== Protein levels across human renal carcinoma cell lines Caki-1, Caki-2, ACHN and A498 and the ECRF24 endothelial line [1-119 of 714] ==

Whole-cell lysates of four human renal cell carcinoma lines (Caki-1, Caki-2, ACHN and A498) and of ECRF24, an immortalized human endothelial cell line, were analysed by label-free proteomics while the cells grew untreated. The lines were profiled to compare their baseline protein makeup as background for selecting kinase-inhibitor combinations. ECRF24 is not a kidney cancer line and grows in a different medium, so it mainly serves as a non-renal, vascular comparison.

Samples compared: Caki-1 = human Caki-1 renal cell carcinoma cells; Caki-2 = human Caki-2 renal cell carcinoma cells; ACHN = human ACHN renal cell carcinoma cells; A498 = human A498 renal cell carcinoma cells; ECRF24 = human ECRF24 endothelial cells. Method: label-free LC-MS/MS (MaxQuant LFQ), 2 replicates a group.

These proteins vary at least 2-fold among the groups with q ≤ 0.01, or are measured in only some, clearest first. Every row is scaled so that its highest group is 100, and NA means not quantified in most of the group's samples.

- Aldehyde dehydrogenase 1A1 (ALDH1A1)	Caki-1 = <1, Caki-2 = 10, ACHN = 7, A498 = 100, ECRF24 = 1
- Aldo-keto reductase family 1 member C1 (AKR1C1)	Caki-1 = NA, Caki-2 = 100, ACHN = <1, A498 = 22, ECRF24 = NA
- Aldo-keto reductase family 1 member B10 (AKR1B10)	Caki-1 = NA, Caki-2 = 60, ACHN = NA, A498 = 100, ECRF24 = <1
- Microtubule-associated protein 1B (MAP1B)	Caki-1 = <1, Caki-2 = 100, ACHN = 41, A498 = 83, ECRF24 = 41
- Endoglin (ENG)	Caki-1 = <1, Caki-2 = NA, ACHN = NA, A498 = NA, ECRF24 = 100
- Myosin-10 (MYH10)	Caki-1 = 34, Caki-2 = <1, ACHN = 100, A498 = 1, ECRF24 = 8
- Carbonyl reductase [NADPH] 1 (CBR1)	Caki-1 = 1, Caki-2 = 100, ACHN = 16, A498 = 67, ECRF24 = 22
- 14-3-3 protein sigma (SFN)	Caki-1 = 5, Caki-2 = 100, ACHN = <1, A498 = 32, ECRF24 = NA
- LIM domain and actin-binding protein 1 (LIMA1)	Caki-1 = 100, Caki-2 = 63, ACHN = 1, A498 = 82, ECRF24 = 23
- Glutathione S-transferase P (GSTP1)	Caki-1 = 100, Caki-2 = <1, ACHN = 95, A498 = NA, ECRF24 = 73
- Na(+)/H(+) exchange regulatory cofactor NHE-RF1 (NHERF1)	Caki-1 = 13, Caki-2 = 1, ACHN = 25, A498 = 100, ECRF24 = NA
- Caldesmon (CALD1)	Caki-1 = 21, Caki-2 = 1, ACHN = 100, A498 = 45, ECRF24 = 32
- Plasminogen activator inhibitor 1 (SERPINE1)	Caki-1 = NA, Caki-2 = NA, ACHN = NA, A498 = <1, ECRF24 = 100
- Nicotinamide N-methyltransferase (NNMT)	Caki-1 = 44, Caki-2 = 2, ACHN = 100, A498 = 15, ECRF24 = 31
- Dihydropyrimidinase-related protein 3 (DPYSL3/DPYS)	Caki-1 = 14, Caki-2 = 100, ACHN = 2, A498 = 79, ECRF24 = 10
- Rho GDP-dissociation inhibitor 2 (ARHGDIB)	Caki-1 = <1, Caki-2 = NA, ACHN = <1, A498 = NA, ECRF24 = 100
- Carboxymethylenebutenolidase homolog (CMBL)	Caki-1 = 2, Caki-2 = 100, ACHN = 11, A498 = 39, ECRF24 = NA
- CCN family member 1 (CCN1)	Caki-1 = 8, Caki-2 = NA, ACHN = 50, A498 = 1, ECRF24 = 100
- Thrombospondin-1 (THBS1)	Caki-1 = 39, Caki-2 = 3, ACHN = 99, A498 = 3, ECRF24 = 100
- Nicotinamide phosphoribosyltransferase (NAMPT)	Caki-1 = 4, Caki-2 = 8, ACHN = 10, A498 = 100, ECRF24 = 13
- Filamin-C (FLNC)	Caki-1 = 3, Caki-2 = NA, ACHN = 42, A498 = 100, ECRF24 = 62
- Supervillin (SVIL)	Caki-1 = 68, Caki-2 = 100, ACHN = 2, A498 = 3, ECRF24 = 2
- Keratin, type II cytoskeletal 8 (KRT8/KRT6C)	Caki-1 = 49, Caki-2 = 15, ACHN = 100, A498 = 64, ECRF24 = 3
- Parkinson disease protein 7 (PARK7)	Caki-1 = 100, Caki-2 = 4, ACHN = 98, A498 = 78, ECRF24 = 100
- Protein Niban 1 (NIBAN1/RAPGEFL1)	Caki-1 = 81, Caki-2 = 68, ACHN = 89, A498 = 100, ECRF24 = 3
- UDP-glucose 6-dehydrogenase (UGDH)	Caki-1 = 6, Caki-2 = 100, ACHN = 6, A498 = 93, ECRF24 = 7
- Solute carrier family 2, facilitated glucose transporter member 1 (SLC2A1)	Caki-1 = 46, Caki-2 = 65, ACHN = 50, A498 = 100, ECRF24 = 4
- Aldo-keto reductase family 1 member B1 (AKR1B1)	Caki-1 = 26, Caki-2 = 74, ACHN = 64, A498 = 100, ECRF24 = 5
- Insulin-like growth factor 2 mRNA-binding protein 2 (IGF2BP2)	Caki-1 = 100, Caki-2 = 49, ACHN = 60, A498 = 1, ECRF24 = 41
- Protein-arginine deiminase type-3 (PADI3/PADI1/PADI4)	Caki-1 = NA, Caki-2 = 3, ACHN = 100, A498 = NA, ECRF24 = NA
- Cysteine-rich protein 2 (CRIP2)	Caki-1 = 6, Caki-2 = 39, ACHN = 49, A498 = 70, ECRF24 = 100
- Citron Rho-interacting kinase (CIT)	Caki-1 = 5, Caki-2 = 5, ACHN = 100, A498 = 3, ECRF24 = NA
- Sulfide:quinone oxidoreductase, mitochondrial (SQOR)	Caki-1 = 3, Caki-2 = 100, ACHN = 56, A498 = 89, ECRF24 = NA
- NADPH--cytochrome P450 reductase (POR)	Caki-1 = 3, Caki-2 = 97, ACHN = 22, A498 = 100, ECRF24 = 5
- Delta(3,5)-Delta(2,4)-dienoyl-CoA isomerase, mitochondrial (ECH1)	Caki-1 = 15, Caki-2 = 100, ACHN = 21, A498 = 4, ECRF24 = 4
- Thymosin beta-4 (TMSB4X)	Caki-1 = 48, Caki-2 = 40, ACHN = 53, A498 = 7, ECRF24 = 100
- Epoxide hydrolase 1 (EPHX1)	Caki-1 = NA, Caki-2 = 19, ACHN = 3, A498 = 100, ECRF24 = 2
- Annexin A1 (ANXA1)	Caki-1 = 9, Caki-2 = 24, ACHN = 26, A498 = 100, ECRF24 = 39
- Protein phosphatase methylesterase 1 (PPME1)	Caki-1 = 100, Caki-2 = 15, ACHN = 24, A498 = 6, ECRF24 = 3
- Band 4.1-like protein 3 (EPB41L3)	Caki-1 = NA, Caki-2 = NA, ACHN = 3, A498 = 15, ECRF24 = 100
- Pseudouridylate synthase 7 homolog (PUS7)	Caki-1 = 3, Caki-2 = 5, ACHN = 100, A498 = 11, ECRF24 = 6
- Hydroxymethylglutaryl-CoA synthase, cytoplasmic (HMGCS1/HMGCS2)	Caki-1 = 11, Caki-2 = 64, ACHN = 34, A498 = 100, ECRF24 = 6
- Band 4.1-like protein 1 (EPB41L1)	Caki-1 = NA, Caki-2 = 100, ACHN = 3, A498 = 72, ECRF24 = NA
- Zinc finger protein 185 (ZNF185)	Caki-1 = NA, Caki-2 = 3, ACHN = NA, A498 = NA, ECRF24 = 100
- Anion exchange protein 2 (SLC4A2/SLC4A3)	Caki-1 = NA, Caki-2 = 6, ACHN = 3, A498 = 100, ECRF24 = NA
- CD9 antigen (CD9)	Caki-1 = 3, Caki-2 = 7, ACHN = 4, A498 = NA, ECRF24 = 100
- Myosin light chain kinase, smooth muscle (MYLK)	Caki-1 = 100, Caki-2 = NA, ACHN = 6, A498 = 7, ECRF24 = NA
- Glucose-6-phosphate 1-dehydrogenase (G6PD)	Caki-1 = 17, Caki-2 = 100, ACHN = 10, A498 = 68, ECRF24 = 26
- Fructose-bisphosphate aldolase C (ALDOC)	Caki-1 = 5, Caki-2 = 100, ACHN = 11, A498 = 28, ECRF24 = 5
- Aspartyl/asparaginyl beta-hydroxylase (ASPH)	Caki-1 = 7, Caki-2 = 21, ACHN = 4, A498 = 100, ECRF24 = 8
- CD59 glycoprotein (CD59)	Caki-1 = 11, Caki-2 = 9, ACHN = 8, A498 = 21, ECRF24 = 100
- CD70 antigen (CD70)	Caki-1 = 25, Caki-2 = 11, ACHN = 3, A498 = 100, ECRF24 = NA
- Prostaglandin reductase 1 (PTGR1)	Caki-1 = 6, Caki-2 = 4, ACHN = 6, A498 = 100, ECRF24 = 6
- PDZ and LIM domain protein 5 (PDLIM5)	Caki-1 = 21, Caki-2 = 28, ACHN = 8, A498 = 84, ECRF24 = 100
- CCN family member 2 (CCN2)	Caki-1 = 3, Caki-2 = 18, ACHN = 21, A498 = NA, ECRF24 = 100
- Ferritin heavy chain (FTH1)	Caki-1 = 49, Caki-2 = 100, ACHN = 32, A498 = 43, ECRF24 = 4
- Aldehyde dehydrogenase, mitochondrial (ALDH2)	Caki-1 = 3, Caki-2 = 100, ACHN = 15, A498 = NA, ECRF24 = 49
- Endothelial protein C receptor (PROCR)	Caki-1 = 5, Caki-2 = NA, ACHN = 11, A498 = 18, ECRF24 = 100
- Thyroid receptor-interacting protein 6 (TRIP6)	Caki-1 = 19, Caki-2 = 20, ACHN = 63, A498 = 100, ECRF24 = 7
- Glutathione reductase, mitochondrial (GSR)	Caki-1 = 7, Caki-2 = 100, ACHN = 18, A498 = 91, ECRF24 = 9
- Insulin-like growth factor 2 mRNA-binding protein 1 (IGF2BP1/STXBP2/CDSN)	Caki-1 = 100, Caki-2 = 7, ACHN = 8, A498 = NA, ECRF24 = 72
- Cell surface glycoprotein MUC18 (MCAM)	Caki-1 = NA, Caki-2 = NA, ACHN = 7, A498 = NA, ECRF24 = 100
- Dynamin-1 (DNM1)	Caki-1 = NA, Caki-2 = 7, ACHN = 7, A498 = 100, ECRF24 = NA
- CD44 antigen (CD44)	Caki-1 = 33, Caki-2 = 50, ACHN = 43, A498 = 100, ECRF24 = 9
- Protein AHNAK2 (AHNAK2)	Caki-1 = 3, Caki-2 = 14, ACHN = 100, A498 = 8, ECRF24 = 3
- Heat shock 70 kDa protein 4L (HSPA4L)	Caki-1 = 56, Caki-2 = 39, ACHN = 95, A498 = 100, ECRF24 = 9
- Ataxin-10 (ATXN10)	Caki-1 = 94, Caki-2 = 100, ACHN = 80, A498 = 86, ECRF24 = 9
- Alkyldihydroxyacetonephosphate synthase, peroxisomal (AGPS)	Caki-1 = 36, Caki-2 = 7, ACHN = 100, A498 = 5, ECRF24 = 79
- Ribonucleoside-diphosphate reductase large subunit (RRM1)	Caki-1 = 100, Caki-2 = 7, ACHN = 43, A498 = 68, ECRF24 = 94
- Collagen alpha-1(I) chain (COL1A1)	Caki-1 = 100, Caki-2 = 10, ACHN = 3, A498 = 18, ECRF24 = NA
- Integrin alpha-5 (ITGA5)	Caki-1 = 11, Caki-2 = 11, ACHN = 5, A498 = 6, ECRF24 = 100
- Macrophage-capping protein (CAPG)	Caki-1 = 34, Caki-2 = 55, ACHN = 28, A498 = 100, ECRF24 = 13
- Cytosolic non-specific dipeptidase (CNDP2)	Caki-1 = 77, Caki-2 = 31, ACHN = 100, A498 = 90, ECRF24 = 9
- Brain acid soluble protein 1 (BASP1)	Caki-1 = 100, Caki-2 = 10, ACHN = 67, A498 = 20, ECRF24 = 85
- Catalase (CAT)	Caki-1 = 15, Caki-2 = 24, ACHN = 22, A498 = 100, ECRF24 = 6
- Heat shock protein beta-1 (HSPB1)	Caki-1 = 6, Caki-2 = 30, ACHN = 29, A498 = 100, ECRF24 = 33
- EH domain-containing protein 2 (EHD2)	Caki-1 = 41, Caki-2 = 28, ACHN = 6, A498 = 73, ECRF24 = 100
- Spartin (SPART)	Caki-1 = 51, Caki-2 = 16, ACHN = 53, A498 = 100, ECRF24 = 9
- UDP-N-acetylhexosamine pyrophosphorylase-like protein 1 (UAP1L1)	Caki-1 = NA, Caki-2 = NA, ACHN = 7, A498 = 100, ECRF24 = 9
- Isocitrate dehydrogenase [NADP] cytoplasmic (IDH1)	Caki-1 = 8, Caki-2 = 50, ACHN = 55, A498 = 100, ECRF24 = 13
- Protein S100-A16 (S100A16)	Caki-1 = 100, Caki-2 = 74, ACHN = 42, A498 = 9, ECRF24 = 41
- SH3 domain-containing kinase-binding protein 1 (SH3KBP1)	Caki-1 = NA, Caki-2 = 13, ACHN = 4, A498 = 18, ECRF24 = 100
- Nucleolar complex protein 3 homolog (NOC3L)	Caki-1 = 100, Caki-2 = 14, ACHN = 29, A498 = NA, ECRF24 = 4
- NAD(P)H dehydrogenase [quinone] 1 (NQO1)	Caki-1 = 8, Caki-2 = 100, ACHN = 15, A498 = 67, ECRF24 = 16
- Partitioning defective 3 homolog (PARD3)	Caki-1 = 41, Caki-2 = 100, ACHN = 46, A498 = 31, ECRF24 = 6
- Electron transfer flavoprotein subunit alpha, mitochondrial (ETFA)	Caki-1 = 6, Caki-2 = 77, ACHN = 54, A498 = 100, ECRF24 = 48
- Flavin reductase (NADPH) (BLVRB)	Caki-1 = 12, Caki-2 = 96, ACHN = 20, A498 = 100, ECRF24 = 20
- Galectin-1 (LGALS1)	Caki-1 = 15, Caki-2 = 100, ACHN = 14, A498 = 42, ECRF24 = 13
- Polypeptide N-acetylgalactosaminyltransferase 2 (GALNT2)	Caki-1 = 56, Caki-2 = 7, ACHN = 50, A498 = 100, ECRF24 = 44
- Persulfide dioxygenase ETHE1, mitochondrial (ETHE1)	Caki-1 = 7, Caki-2 = 100, ACHN = 5, A498 = 11, ECRF24 = 14
- Gamma-enolase (ENO2)	Caki-1 = NA, Caki-2 = 100, ACHN = 21, A498 = NA, ECRF24 = 7
- Syntenin-1 (SDCBP)	Caki-1 = 16, Caki-2 = 26, ACHN = 9, A498 = 100, ECRF24 = 59
- Intraflagellar transport protein 27 homolog (IFT27)	Caki-1 = 11, Caki-2 = 100, ACHN = 19, A498 = 50, ECRF24 = 10
- Large neutral amino acids transporter small subunit 1 (SLC7A5/SLC7A7)	Caki-1 = 100, Caki-2 = 39, ACHN = 16, A498 = 79, ECRF24 = 8
- Inhibitor of nuclear factor kappa-B kinase-interacting protein (IKBIP)	Caki-1 = 60, Caki-2 = 25, ACHN = 100, A498 = 8, ECRF24 = 23
- Glutaminase kidney isoform, mitochondrial (GLS)	Caki-1 = 32, Caki-2 = 41, ACHN = 100, A498 = 59, ECRF24 = 14
- Tropomyosin alpha-4 chain (TPM4)	Caki-1 = 48, Caki-2 = 96, ACHN = 14, A498 = 70, ECRF24 = 100
- Procollagen-lysine,2-oxoglutarate 5-dioxygenase 2 (PLOD2)	Caki-1 = 8, Caki-2 = 100, ACHN = 9, A498 = 58, ECRF24 = 62
- Glutamate--cysteine ligase regulatory subunit (GCLM)	Caki-1 = 16, Caki-2 = 82, ACHN = 26, A498 = 100, ECRF24 = 24
- Guanine nucleotide-binding protein subunit alpha-13 (GNA13)	Caki-1 = 18, Caki-2 = 27, ACHN = 7, A498 = 100, ECRF24 = 8
- UDP-N-acetylhexosamine pyrophosphorylase (UAP1)	Caki-1 = 60, Caki-2 = 7, ACHN = 51, A498 = 30, ECRF24 = 100
- Anillin (ANLN)	Caki-1 = 34, Caki-2 = 64, ACHN = 100, A498 = 92, ECRF24 = 11
- Sterol carrier protein 2 (SCP2)	Caki-1 = 79, Caki-2 = 52, ACHN = 54, A498 = 14, ECRF24 = 100
- Protein S100-A1 (S100A1)	Caki-1 = 100, Caki-2 = NA, ACHN = 9, A498 = NA, ECRF24 = NA
- NADPH:adrenodoxin oxidoreductase, mitochondrial (FDXR)	Caki-1 = 11, Caki-2 = 18, ACHN = 100, A498 = 42, ECRF24 = NA
- Protein S100-A4 (S100A4)	Caki-1 = 9, Caki-2 = 100, ACHN = NA, A498 = NA, ECRF24 = NA
- Glutamate--cysteine ligase catalytic subunit (GCLC)	Caki-1 = 10, Caki-2 = 100, ACHN = 9, A498 = 51, ECRF24 = NA
- Unconventional myosin-Ie (MYO1E/MYO1F)	Caki-1 = 33, Caki-2 = 29, ACHN = 41, A498 = 100, ECRF24 = 10
- Transaldolase (TALDO1)	Caki-1 = 23, Caki-2 = 100, ACHN = 18, A498 = 59, ECRF24 = 21
- Filamin-binding LIM protein 1 (FBLIM1)	Caki-1 = NA, Caki-2 = 11, ACHN = 19, A498 = NA, ECRF24 = 100
- Cation-independent mannose-6-phosphate receptor (IGF2R)	Caki-1 = 58, Caki-2 = 9, ACHN = 100, A498 = 71, ECRF24 = 35
- Peroxiredoxin-2 (PRDX2)	Caki-1 = NA, Caki-2 = NA, ACHN = 13, A498 = 63, ECRF24 = 100
- Aldo-keto reductase family 1 member C2 (AKR1C2)	Caki-1 = NA, Caki-2 = 100, ACHN = 7, A498 = 12, ECRF24 = NA
- Ubiquitin-like modifier-activating enzyme 6 (UBA6)	Caki-1 = 30, Caki-2 = 12, ACHN = 23, A498 = 100, ECRF24 = 28
- PDZ and LIM domain protein 1 (PDLIM1)	Caki-1 = 19, Caki-2 = 14, ACHN = 23, A498 = 100, ECRF24 = 29
- Adenylate kinase isoenzyme 1 (AK1)	Caki-1 = 10, Caki-2 = 50, ACHN = 27, A498 = 67, ECRF24 = 100
- TBC1 domain family member 2A (TBC1D2)	Caki-1 = 11, Caki-2 = 27, ACHN = 33, A498 = 100, ECRF24 = NA
- Chloride intracellular channel protein 4 (CLIC4)	Caki-1 = 81, Caki-2 = NA, ACHN = 14, A498 = 14, ECRF24 = 100
- 26S proteasome non-ATPase regulatory subunit 5 (PSMD5)	Caki-1 = 65, Caki-2 = 85, ACHN = 79, A498 = 100, ECRF24 = 12

Endoglin (ENG), an endothelial marker, together with RhoGDI2 (ARHGDIB) and plasminogen activator inhibitor 1 (SERPINE1), is highest in ECRF24, which has very little of the epithelial keratin KRT8 that the carcinoma lines carry. The carcinoma lines differ sharply in detoxifying enzymes: ALDH1A1 is highest in A498, while AKR1C1 and carbonyl reductase CBR1 are highest in Caki-2.